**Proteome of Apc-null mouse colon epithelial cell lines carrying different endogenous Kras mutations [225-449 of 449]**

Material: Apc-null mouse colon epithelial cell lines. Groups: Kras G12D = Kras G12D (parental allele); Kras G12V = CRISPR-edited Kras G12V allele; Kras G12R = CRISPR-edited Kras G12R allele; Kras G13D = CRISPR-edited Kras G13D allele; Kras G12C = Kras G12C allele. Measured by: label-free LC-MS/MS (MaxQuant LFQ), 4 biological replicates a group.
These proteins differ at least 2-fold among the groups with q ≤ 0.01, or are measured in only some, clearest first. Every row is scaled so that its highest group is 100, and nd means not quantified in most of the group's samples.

Paxbp1: Kras G12D = 81, Kras G12V = 100, Kras G12R = 93, Kras G13D = 23, Kras G12C = 80; Plekho2: Kras G12D = 100, Kras G12V = 72, Kras G12R = 76, Kras G13D = 39, Kras G12C = 65; Hmgb1: Kras G12D = 37, Kras G12V = 42, Kras G12R = 51, Kras G13D = 100, Kras G12C = 46; Coa3: Kras G12D = 55, Kras G12V = 22, Kras G12R = 54, Kras G13D = 100, Kras G12C = 74; Coil: Kras G12D = 44, Kras G12V = 59, Kras G12R = 100, Kras G13D = 88, Kras G12C = 86; Tars3: Kras G12D = 25, Kras G12V = nd, Kras G12R = 34, Kras G13D = 32, Kras G12C = 100; Dpysl3: Kras G12D = 70, Kras G12V = 100, Kras G12R = 43, Kras G13D = 55, Kras G12C = 56; Mcts1: Kras G12D = 95, Kras G12V = 100, Kras G12R = 50, Kras G13D = 57, Kras G12C = 46; Hmmr: Kras G12D = 100, Kras G12V = 68, Kras G12R = 62, Kras G13D = 42, Kras G12C = 63; Rab3gap1: Kras G12D = 63, Kras G12V = 43, Kras G12R = 76, Kras G13D = 100, Kras G12C = 78; Tinagl1: Kras G12D = 64, Kras G12V = 100, Kras G12R = 29, Kras G13D = 31, Kras G12C = 34; Mab21l4: Kras G12D = 42, Kras G12V = 69, Kras G12R = 62, Kras G13D = 52, Kras G12C = 100; Chchd6: Kras G12D = 36, Kras G12V = 66, Kras G12R = 58, Kras G13D = 100, Kras G12C = nd; Lpcat1: Kras G12D = 100, Kras G12V = 34, Kras G12R = 86, Kras G13D = 77, Kras G12C = 73; Prkar2a: Kras G12D = 100, Kras G12V = 34, Kras G12R = 71, Kras G13D = 69, Kras G12C = 82; Arl6ip5: Kras G12D = 73, Kras G12V = 43, Kras G12R = 83, Kras G13D = 69, Kras G12C = 100; Pmvk: Kras G12D = 37, Kras G12V = 100, Kras G12R = 50, Kras G13D = 32, Kras G12C = 41; Rbpms: Kras G12D = 49, Kras G12V = 95, Kras G12R = 54, Kras G13D = 81, Kras G12C = 100; Ankrd52: Kras G12D = 92, Kras G12V = 32, Kras G12R = 84, Kras G13D = 27, Kras G12C = 100; Padi2: Kras G12D = 89, Kras G12V = 39, Kras G12R = 90, Kras G13D = 100, Kras G12C = 86; Lgals3: Kras G12D = 100, Kras G12V = 98, Kras G12R = 41, Kras G13D = 46, Kras G12C = 47; Acsl4: Kras G12D = 74, Kras G12V = 100, Kras G12R = 43, Kras G13D = 42, Kras G12C = 44; Il1rn: Kras G12D = 57, Kras G12V = 100, Kras G12R = 33, Kras G13D = 49, Kras G12C = 42; Sms: Kras G12D = 100, Kras G12V = 98, Kras G12R = 71, Kras G13D = 36, Kras G12C = 63; Ldlr: Kras G12D = 65, Kras G12V = 100, Kras G12R = 54, Kras G13D = 47, Kras G12C = 41; Dynlt3: Kras G12D = 100, Kras G12V = 94, Kras G12R = 58, Kras G13D = 28, Kras G12C = 62; Map2: Kras G12D = 100, Kras G12V = 45, Kras G12R = 55, Kras G13D = 77, Kras G12C = 68; Specc1: Kras G12D = 80, Kras G12V = 100, Kras G12R = 70, Kras G13D = 49, Kras G12C = 69; Ero1a: Kras G12D = 61, Kras G12V = 100, Kras G12R = 52, Kras G13D = 48, Kras G12C = 51; Vat1: Kras G12D = 68, Kras G12V = 100, Kras G12R = 48, Kras G13D = 48, Kras G12C = 52.
Bloc1s4: Kras G12D = 80, Kras G12V = 26, Kras G12R = 100, Kras G13D = 32, Kras G12C = 92; Tmed2: Kras G12D = 85, Kras G12V = 61, Kras G12R = 89, Kras G13D = 100, Kras G12C = 24; Sri: Kras G12D = 65, Kras G12V = 42, Kras G12R = 73, Kras G13D = 100, Kras G12C = 56; Wls: Kras G12D = 34, Kras G12V = 40, Kras G12R = 47, Kras G13D = 28, Kras G12C = 100; Qrich1: Kras G12D = 100, Kras G12V = 24, Kras G12R = 64, Kras G13D = 77, Kras G12C = 60; Qdpr: Kras G12D = 50, Kras G12V = 48, Kras G12R = 94, Kras G13D = 100, Kras G12C = 95; Dst: Kras G12D = 72, Kras G12V = 100, Kras G12R = 67, Kras G13D = 25, Kras G12C = 36; Slc12a4: Kras G12D = 51, Kras G12V = 100, Kras G12R = 71, Kras G13D = 40, Kras G12C = 98; Lamp2: Kras G12D = 100, Kras G12V = 67, Kras G12R = 44, Kras G13D = 66, Kras G12C = 65; Wfs1: Kras G12D = 66, Kras G12V = 54, Kras G12R = 84, Kras G13D = 100, Kras G12C = 49; Sh3bgrl2: Kras G12D = 100, Kras G12V = 39, Kras G12R = 76, Kras G13D = 66, Kras G12C = 62; Kdm3b: Kras G12D = 47, Kras G12V = 38, Kras G12R = 92, Kras G13D = 95, Kras G12C = 100; Keap1: Kras G12D = 65, Kras G12V = 36, Kras G12R = 24, Kras G13D = 52, Kras G12C = 100; Gemin2: Kras G12D = 100, Kras G12V = 67, Kras G12R = nd, Kras G13D = 77, Kras G12C = 27; Ctsb: Kras G12D = 100, Kras G12V = 85, Kras G12R = 65, Kras G13D = 55, Kras G12C = 44; Cpox: Kras G12D = 65, Kras G12V = 48, Kras G12R = 73, Kras G13D = 100, Kras G12C = 87; Trip10: Kras G12D = 75, Kras G12V = 100, Kras G12R = 50, Kras G13D = 45, Kras G12C = 70; Plin3: Kras G12D = 100, Kras G12V = 64, Kras G12R = 53, Kras G13D = 66, Kras G12C = 45; Psat1: Kras G12D = 70, Kras G12V = 100, Kras G12R = 64, Kras G13D = 56, Kras G12C = 50; Pisd: Kras G12D = 46, Kras G12V = 48, Kras G12R = 58, Kras G13D = 100, Kras G12C = 37; Gpatch11: Kras G12D = 55, Kras G12V = 100, Kras G12R = 52, Kras G13D = 42, Kras G12C = 53; Raf1: Kras G12D = 42, Kras G12V = 73, Kras G12R = 47, Kras G13D = 100, Kras G12C = 49; Aldh7a1: Kras G12D = 41, Kras G12V = 57, Kras G12R = 76, Kras G13D = 100, Kras G12C = 71; Acads: Kras G12D = 67, Kras G12V = 49, Kras G12R = 65, Kras G13D = 100, Kras G12C = 63; Procr: Kras G12D = 100, Kras G12V = 74, Kras G12R = 49, Kras G13D = 26, Kras G12C = 50; Agpat1: Kras G12D = 100, Kras G12V = 48, Kras G12R = 45, Kras G13D = 32, Kras G12C = 48; Ctsc: Kras G12D = 79, Kras G12V = 100, Kras G12R = 48, Kras G13D = 82, Kras G12C = 77; Tmem263: Kras G12D = 40, Kras G12V = 37, Kras G12R = 68, Kras G13D = 80, Kras G12C = 100; Cryzl1: Kras G12D = 71, Kras G12V = 100, Kras G12R = 48, Kras G13D = 44, Kras G12C = 52; Fgd3: Kras G12D = 87, Kras G12V = 100, Kras G12R = 53, Kras G13D = 42, Kras G12C = 47.
Ccnb1: Kras G12D = 100, Kras G12V = 55, Kras G12R = 84, Kras G13D = 37, Kras G12C = 54; Ttc27: Kras G12D = 77, Kras G12V = 100, Kras G12R = 45, Kras G13D = 63, Kras G12C = 67; Stxbp1: Kras G12D = 100, Kras G12V = 85, Kras G12R = 66, Kras G13D = 50, Kras G12C = 69; Gkap1: Kras G12D = 100, Kras G12V = 60, Kras G12R = 54, Kras G13D = 46, Kras G12C = 70; Hint2: Kras G12D = 82, Kras G12V = 46, Kras G12R = 82, Kras G13D = 76, Kras G12C = 100; Idh1: Kras G12D = 62, Kras G12V = 100, Kras G12R = 37, Kras G13D = 61, Kras G12C = 36; Ptp4a1/Ptp4a2: Kras G12D = 61, Kras G12V = 53, Kras G12R = 39, Kras G13D = 100, Kras G12C = 71; Htatip2: Kras G12D = 72, Kras G12V = 46, Kras G12R = 86, Kras G13D = 100, Kras G12C = 55; P4ha2: Kras G12D = 89, Kras G12V = 100, Kras G12R = 43, Kras G13D = 65, Kras G12C = 37; Tax1bp1: Kras G12D = 80, Kras G12V = 100, Kras G12R = 80, Kras G13D = 89, Kras G12C = 42; Sap130: Kras G12D = 34, Kras G12V = 56, Kras G12R = 61, Kras G13D = 100, Kras G12C = 61; Actg1: Kras G12D = 92, Kras G12V = 56, Kras G12R = 70, Kras G13D = 35, Kras G12C = 100; Ehd2: Kras G12D = 100, Kras G12V = 68, Kras G12R = 57, Kras G13D = 41, Kras G12C = 99; Aatf: Kras G12D = 76, Kras G12V = 97, Kras G12R = 87, Kras G13D = 42, Kras G12C = 100; Fam111a: Kras G12D = 100, Kras G12V = 43, Kras G12R = 64, Kras G13D = 72, Kras G12C = 93; Camk2d: Kras G12D = 90, Kras G12V = 100, Kras G12R = 47, Kras G13D = 43, Kras G12C = 49; Ttc39b: Kras G12D = 100, Kras G12V = 57, Kras G12R = 55, Kras G13D = 32, Kras G12C = 55; Fads2: Kras G12D = 52, Kras G12V = 100, Kras G12R = 40, Kras G13D = 48, Kras G12C = 33; Ccar2: Kras G12D = 89, Kras G12V = 100, Kras G12R = 32, Kras G13D = 73, Kras G12C = 82; Klc3: Kras G12D = 31, Kras G12V = 100, Kras G12R = 46, Kras G13D = 45, Kras G12C = 46; Ifi211/Ifi205a: Kras G12D = 100, Kras G12V = 76, Kras G12R = 44, Kras G13D = 55, Kras G12C = 63; Tom1l2: Kras G12D = 100, Kras G12V = 72, Kras G12R = 51, Kras G13D = 39, Kras G12C = 47; Thbs1: Kras G12D = 86, Kras G12V = 100, Kras G12R = 58, Kras G13D = 35, Kras G12C = 74; Eef1a1: Kras G12D = 86, Kras G12V = 49, Kras G12R = 78, Kras G13D = 81, Kras G12C = 100; Zbtb8os: Kras G12D = 61, Kras G12V = 48, Kras G12R = 69, Kras G13D = 100, Kras G12C = 65; Dnaaf2: Kras G12D = 35, Kras G12V = 48, Kras G12R = nd, Kras G13D = 39, Kras G12C = 100; Dag1: Kras G12D = 100, Kras G12V = 46, Kras G12R = 85, Kras G13D = 88, Kras G12C = 83; Gnpda2: Kras G12D = 56, Kras G12V = 48, Kras G12R = 81, Kras G13D = 100, Kras G12C = 91; S100a10: Kras G12D = 100, Kras G12V = 47, Kras G12R = 82, Kras G13D = 82, Kras G12C = 80; Sfn: Kras G12D = 100, Kras G12V = 87, Kras G12R = 45, Kras G13D = 60, Kras G12C = 44.
Rmdn3: Kras G12D = 64, Kras G12V = 100, Kras G12R = 76, Kras G13D = 63, Kras G12C = 38; Mtcl1: Kras G12D = 65, Kras G12V = 100, Kras G12R = 72, Kras G13D = 55, Kras G12C = 37; Hagh: Kras G12D = 83, Kras G12V = 100, Kras G12R = 64, Kras G13D = 43, Kras G12C = 48; Mlec: Kras G12D = 56, Kras G12V = 49, Kras G12R = 69, Kras G13D = 100, Kras G12C = 74; Abcb10: Kras G12D = 75, Kras G12V = 100, Kras G12R = 39, Kras G13D = 52, Kras G12C = 34; Ahr: Kras G12D = 56, Kras G12V = 35, Kras G12R = 48, Kras G13D = 100, Kras G12C = 67; Brix1: Kras G12D = 70, Kras G12V = 100, Kras G12R = 62, Kras G13D = 46, Kras G12C = 56; Mlh1: Kras G12D = 70, Kras G12V = 36, Kras G12R = 93, Kras G13D = 96, Kras G12C = 100; Cdan1: Kras G12D = 50, Kras G12V = 39, Kras G12R = 31, Kras G13D = 50, Kras G12C = 100; Rbm34: Kras G12D = 64, Kras G12V = 100, Kras G12R = 59, Kras G13D = 46, Kras G12C = 57; Sdcbp: Kras G12D = 63, Kras G12V = 100, Kras G12R = 69, Kras G13D = 41, Kras G12C = 68; Pgm3: Kras G12D = 100, Kras G12V = 34, Kras G12R = 72, Kras G13D = 56, Kras G12C = 51; Echdc1: Kras G12D = 47, Kras G12V = 100, Kras G12R = 57, Kras G13D = 39, Kras G12C = 64; Lrrk2: Kras G12D = 100, Kras G12V = 51, Kras G12R = 34, Kras G13D = 32, Kras G12C = 47; Scamp2: Kras G12D = 79, Kras G12V = 100, Kras G12R = 70, Kras G13D = 100, Kras G12C = 43; Spc24: Kras G12D = 100, Kras G12V = 36, Kras G12R = 42, Kras G13D = 46, Kras G12C = 72; Mecr: Kras G12D = 72, Kras G12V = 100, Kras G12R = 76, Kras G13D = 84, Kras G12C = 32; Ndufaf3: Kras G12D = 45, Kras G12V = 36, Kras G12R = 86, Kras G13D = 100, Kras G12C = 93; Pi4k2a: Kras G12D = 100, Kras G12V = 83, Kras G12R = 58, Kras G13D = 66, Kras G12C = 47; Ckap2l: Kras G12D = 100, Kras G12V = 55, Kras G12R = 71, Kras G13D = 40, Kras G12C = 71; Ifrd1: Kras G12D = 33, Kras G12V = 100, Kras G12R = 62, Kras G13D = 44, Kras G12C = 48; Armc6: Kras G12D = 52, Kras G12V = 100, Kras G12R = 50, Kras G13D = 41, Kras G12C = 36; Usp19: Kras G12D = 100, Kras G12V = 48, Kras G12R = 88, Kras G13D = 83, Kras G12C = 99; Mcl1: Kras G12D = 83, Kras G12V = 45, Kras G12R = 79, Kras G13D = 63, Kras G12C = 100; Riok2: Kras G12D = 74, Kras G12V = 100, Kras G12R = 75, Kras G13D = 40, Kras G12C = 55; Gpx1: Kras G12D = 100, Kras G12V = 50, Kras G12R = 54, Kras G13D = 74, Kras G12C = 84; Rdh11: Kras G12D = 64, Kras G12V = 100, Kras G12R = 43, Kras G13D = 55, Kras G12C = 47; Tbl2: Kras G12D = 62, Kras G12V = 48, Kras G12R = 60, Kras G13D = 100, Kras G12C = 68; Adi1: Kras G12D = 86, Kras G12V = 100, Kras G12R = 64, Kras G13D = 86, Kras G12C = 49; Fst: Kras G12D = 45, Kras G12V = 55, Kras G12R = 60, Kras G13D = 85, Kras G12C = 100.
Gtf2f2: Kras G12D = 70, Kras G12V = 100, Kras G12R = 63, Kras G13D = 48, Kras G12C = 38; Map1lc3b: Kras G12D = 78, Kras G12V = 100, Kras G12R = 37, Kras G13D = 43, Kras G12C = 39; Rbm5: Kras G12D = 47, Kras G12V = 40, Kras G12R = 60, Kras G13D = 100, Kras G12C = 65; Rp2: Kras G12D = 100, Kras G12V = 84, Kras G12R = 44, Kras G13D = 51, Kras G12C = 60; Manf: Kras G12D = 96, Kras G12V = 33, Kras G12R = 60, Kras G13D = 100, Kras G12C = 54; Camk1: Kras G12D = 100, Kras G12V = 46, Kras G12R = 61, Kras G13D = 37, Kras G12C = 47; Ass1: Kras G12D = 59, Kras G12V = 58, Kras G12R = 35, Kras G13D = 52, Kras G12C = 100; Washc1: Kras G12D = 94, Kras G12V = 97, Kras G12R = 100, Kras G13D = 50, Kras G12C = 99; Pml: Kras G12D = 57, Kras G12V = 100, Kras G12R = 46, Kras G13D = 48, Kras G12C = 72; Atp1b1: Kras G12D = 46, Kras G12V = 100, Kras G12R = 42, Kras G13D = 36, Kras G12C = 38; Scp2: Kras G12D = 70, Kras G12V = 47, Kras G12R = 66, Kras G13D = 100, Kras G12C = 86; Mrpl1: Kras G12D = 48, Kras G12V = 100, Kras G12R = nd, Kras G13D = nd, Kras G12C = 63; Romo1: Kras G12D = 69, Kras G12V = 63, Kras G12R = 77, Kras G13D = 100, Kras G12C = 50; Rab9a: Kras G12D = 70, Kras G12V = 100, Kras G12R = 46, Kras G13D = 59, Kras G12C = 47; Dctpp1: Kras G12D = 41, Kras G12V = 49, Kras G12R = 85, Kras G13D = 100, Kras G12C = 64; Stt3b: Kras G12D = 47, Kras G12V = 56, Kras G12R = 98, Kras G13D = 100, Kras G12C = 79; Rps6ka1: Kras G12D = 83, Kras G12V = 39, Kras G12R = 100, Kras G13D = 96, Kras G12C = 61; Gss: Kras G12D = 79, Kras G12V = 100, Kras G12R = 46, Kras G13D = 51, Kras G12C = 49; Gale: Kras G12D = 96, Kras G12V = 100, Kras G12R = 70, Kras G13D = 100, Kras G12C = 35; Snx15: Kras G12D = 100, Kras G12V = 42, Kras G12R = 63, Kras G13D = 39, Kras G12C = 70; Hsd17b7: Kras G12D = 66, Kras G12V = 100, Kras G12R = 63, Kras G13D = 45, Kras G12C = 56; Clcn5: Kras G12D = 46, Kras G12V = 44, Kras G12R = 94, Kras G13D = 37, Kras G12C = 100; Slain2: Kras G12D = 50, Kras G12V = 48, Kras G12R = 82, Kras G13D = 100, Kras G12C = 90; Kyat3: Kras G12D = 37, Kras G12V = nd, Kras G12R = 100, Kras G13D = 50, Kras G12C = 68; Snx8: Kras G12D = 62, Kras G12V = 35, Kras G12R = 50, Kras G13D = 100, Kras G12C = 54; Nub1: Kras G12D = 42, Kras G12V = 85, Kras G12R = 82, Kras G13D = 100, Kras G12C = 62; Mrpl45: Kras G12D = 41, Kras G12V = 100, Kras G12R = 65, Kras G13D = 69, Kras G12C = 79; Stau1: Kras G12D = 100, Kras G12V = 86, Kras G12R = 38, Kras G13D = 42, Kras G12C = 59; Slc44a1: Kras G12D = 71, Kras G12V = 48, Kras G12R = 64, Kras G13D = 100, Kras G12C = 85; Aga: Kras G12D = 85, Kras G12V = 42, Kras G12R = 100, Kras G13D = 97, Kras G12C = 85.
Enah: Kras G12D = 100, Kras G12V = 45, Kras G12R = 71, Kras G13D = 100, Kras G12C = 49; Pex5: Kras G12D = 38, Kras G12V = 100, Kras G12R = 78, Kras G13D = 64, Kras G12C = 69; Atp6ap1: Kras G12D = 100, Kras G12V = 64, Kras G12R = 72, Kras G13D = 50, Kras G12C = 68; Snx17: Kras G12D = 71, Kras G12V = 46, Kras G12R = 90, Kras G13D = 79, Kras G12C = 100; Timm8b: Kras G12D = 44, Kras G12V = 47, Kras G12R = 80, Kras G13D = 100, Kras G12C = 60; Ltv1: Kras G12D = 78, Kras G12V = 100, Kras G12R = 50, Kras G13D = 47, Kras G12C = 58; Mfn1: Kras G12D = 60, Kras G12V = 46, Kras G12R = 93, Kras G13D = 77, Kras G12C = 100; Faim: Kras G12D = 100, Kras G12V = 47, Kras G12R = 100, Kras G13D = 67, Kras G12C = 82; Hist1h2bp/H2bc12/H2bc3/…: Kras G12D = 60, Kras G12V = 51, Kras G12R = 64, Kras G13D = 100, Kras G12C = 46; Toe1: Kras G12D = 100, Kras G12V = 99, Kras G12R = 70, Kras G13D = 61, Kras G12C = 44; Lxn: Kras G12D = 52, Kras G12V = 63, Kras G12R = 69, Kras G13D = 42, Kras G12C = 100; Mrpl2: Kras G12D = 43, Kras G12V = 100, Kras G12R = 68, Kras G13D = 54, Kras G12C = 63; Csrp1: Kras G12D = 100, Kras G12V = 48, Kras G12R = 70, Kras G13D = 86, Kras G12C = 83; Snx18: Kras G12D = 100, Kras G12V = 48, Kras G12R = 70, Kras G13D = 60, Kras G12C = 68; Peak1: Kras G12D = 58, Kras G12V = 100, Kras G12R = 50, Kras G13D = 39, Kras G12C = 44; Ano10: Kras G12D = 100, Kras G12V = 53, Kras G12R = 46, Kras G13D = 47, Kras G12C = 42; Mvp: Kras G12D = 72, Kras G12V = 50, Kras G12R = 94, Kras G13D = 74, Kras G12C = 100; Fanci: Kras G12D = 48, Kras G12V = 57, Kras G12R = 93, Kras G13D = 74, Kras G12C = 100; Mpp1: Kras G12D = 100, Kras G12V = 50, Kras G12R = 62, Kras G13D = 61, Kras G12C = 64; Ptbp2: Kras G12D = 96, Kras G12V = 68, Kras G12R = 45, Kras G13D = 41, Kras G12C = 100; Plin2: Kras G12D = 100, Kras G12V = 48, Kras G12R = 86, Kras G13D = 76, Kras G12C = 98; Daam1: Kras G12D = 100, Kras G12V = 40, Kras G12R = 61, Kras G13D = 44, Kras G12C = 55; Tbl1xr1: Kras G12D = 48, Kras G12V = 44, Kras G12R = 90, Kras G13D = 74, Kras G12C = 100; Sh2d4a: Kras G12D = 44, Kras G12V = 49, Kras G12R = 44, Kras G13D = 100, Kras G12C = 40; Dnajb6: Kras G12D = 78, Kras G12V = 46, Kras G12R = 96, Kras G13D = 100, Kras G12C = 83; Oxr1: Kras G12D = 61, Kras G12V = 100, Kras G12R = 49, Kras G13D = 56, Kras G12C = 49; Mrps11: Kras G12D = 46, Kras G12V = 55, Kras G12R = 61, Kras G13D = 100, Kras G12C = 84; Stat6: Kras G12D = 77, Kras G12V = 100, Kras G12R = 41, Kras G13D = 58, Kras G12C = 67; Mif4gd: Kras G12D = 81, Kras G12V = 39, Kras G12R = 75, Kras G13D = 80, Kras G12C = 100; Adprh: Kras G12D = 100, Kras G12V = 67, Kras G12R = 51, Kras G13D = 47, Kras G12C = 48.
Pspc1: Kras G12D = 63, Kras G12V = 86, Kras G12R = 47, Kras G13D = 43, Kras G12C = 100; Rap2b: Kras G12D = 88, Kras G12V = 100, Kras G12R = 83, Kras G13D = 42, Kras G12C = 84; Esrp1: Kras G12D = 100, Kras G12V = 44, Kras G12R = 60, Kras G13D = 74, Kras G12C = 57; Utp3: Kras G12D = 99, Kras G12V = 82, Kras G12R = 100, Kras G13D = 44, Kras G12C = 92; Gtf3c2: Kras G12D = 43, Kras G12V = 55, Kras G12R = 82, Kras G13D = 100, Kras G12C = 61; Derl1: Kras G12D = 100, Kras G12V = 76, Kras G12R = 63, Kras G13D = 42, Kras G12C = 73; Ube2j1: Kras G12D = 71, Kras G12V = 49, Kras G12R = 83, Kras G13D = 62, Kras G12C = 100; Cisd3: Kras G12D = 40, Kras G12V = 40, Kras G12R = 74, Kras G13D = 100, Kras G12C = 68; Loxl4: Kras G12D = 57, Kras G12V = 100, Kras G12R = 52, Kras G13D = 48, Kras G12C = 69; Manba: Kras G12D = 72, Kras G12V = nd, Kras G12R = 72, Kras G13D = 100, Kras G12C = 50; Erbb2: Kras G12D = 58, Kras G12V = 44, Kras G12R = 78, Kras G13D = 100, Kras G12C = 96; Ltbp1: Kras G12D = 82, Kras G12V = 100, Kras G12R = 60, Kras G13D = 42, Kras G12C = 46; Arl4c: Kras G12D = 44, Kras G12V = 44, Kras G12R = 60, Kras G13D = 100, Kras G12C = 41; Lyplal1: Kras G12D = nd, Kras G12V = 43, Kras G12R = 57, Kras G13D = 41, Kras G12C = 100; Ell: Kras G12D = 81, Kras G12V = 93, Kras G12R = 100, Kras G13D = 46, Kras G12C = 85; Dhx30: Kras G12D = 100, Kras G12V = 49, Kras G12R = 86, Kras G13D = 72, Kras G12C = 74; Polr1h: Kras G12D = 49, Kras G12V = 48, Kras G12R = 80, Kras G13D = 52, Kras G12C = 100; Srbd1: Kras G12D = 45, Kras G12V = 100, Kras G12R = 50, Kras G13D = 49, Kras G12C = 70; Fblim1: Kras G12D = 100, Kras G12V = 48, Kras G12R = 71, Kras G13D = 91, Kras G12C = 76; Aldh5a1: Kras G12D = 60, Kras G12V = 43, Kras G12R = 77, Kras G13D = 100, Kras G12C = 69; Fth1: Kras G12D = 100, Kras G12V = 60, Kras G12R = 54, Kras G13D = 47, Kras G12C = 68; Phlda2: Kras G12D = 55, Kras G12V = 48, Kras G12R = 85, Kras G13D = 66, Kras G12C = 100; Gpn3: Kras G12D = 46, Kras G12V = 55, Kras G12R = 67, Kras G13D = 95, Kras G12C = 100; Mtco2: Kras G12D = 66, Kras G12V = 92, Kras G12R = 75, Kras G13D = 49, Kras G12C = 100; Enpp1: Kras G12D = 55, Kras G12V = 100, Kras G12R = 79, Kras G13D = 49, Kras G12C = 66; Noct: Kras G12D = 58, Kras G12V = 48, Kras G12R = 100, Kras G13D = 66, Kras G12C = 81; Espl1: Kras G12D = 72, Kras G12V = 100, Kras G12R = 62, Kras G13D = 50, Kras G12C = 59; Stambpl1: Kras G12D = 90, Kras G12V = 100, Kras G12R = 79, Kras G13D = 62, Kras G12C = 44; Akr7a2: Kras G12D = 82, Kras G12V = 95, Kras G12R = 66, Kras G13D = 100, Kras G12C = 49; Eepd1: Kras G12D = 100, Kras G12V = 47, Kras G12R = 48, Kras G13D = 80, Kras G12C = 45.
Itga2: Kras G12D = 100, Kras G12V = 50, Kras G12R = 86, Kras G13D = 55, Kras G12C = 70; Smap: Kras G12D = 48, Kras G12V = 64, Kras G12R = 94, Kras G13D = 100, Kras G12C = 65; Mrpl15: Kras G12D = 47, Kras G12V = 100, Kras G12R = 77, Kras G13D = 91, Kras G12C = 80; Ssbp1: Kras G12D = 46, Kras G12V = 65, Kras G12R = 63, Kras G13D = 100, Kras G12C = 50; Scamp1: Kras G12D = 91, Kras G12V = 47, Kras G12R = 90, Kras G13D = 100, Kras G12C = 98; Usp33: Kras G12D = 67, Kras G12V = 46, Kras G12R = 83, Kras G13D = nd, Kras G12C = 100; Clta: Kras G12D = 49, Kras G12V = 72, Kras G12R = 77, Kras G13D = 100, Kras G12C = 76; Pkp1: Kras G12D = 100, Kras G12V = 50, Kras G12R = 48, Kras G13D = 53, Kras G12C = 50; Gmpr2: Kras G12D = 56, Kras G12V = 47, Kras G12R = 47, Kras G13D = 100, Kras G12C = nd; Ogfr: Kras G12D = 49, Kras G12V = 100, Kras G12R = 76, Kras G13D = 98, Kras G12C = 53; Stard10: Kras G12D = 100, Kras G12V = 96, Kras G12R = 68, Kras G13D = 62, Kras G12C = 48; Gpat3: Kras G12D = 49, Kras G12V = 100, Kras G12R = 59, Kras G13D = 49, Kras G12C = 65; Exosc4: Kras G12D = 95, Kras G12V = 100, Kras G12R = 86, Kras G13D = 73, Kras G12C = 49; Grn: Kras G12D = 100, Kras G12V = 61, Kras G12R = 52, Kras G13D = 59, Kras G12C = 50; Fbxo6: Kras G12D = 100, Kras G12V = 82, Kras G12R = 51, Kras G13D = 50, Kras G12C = 57.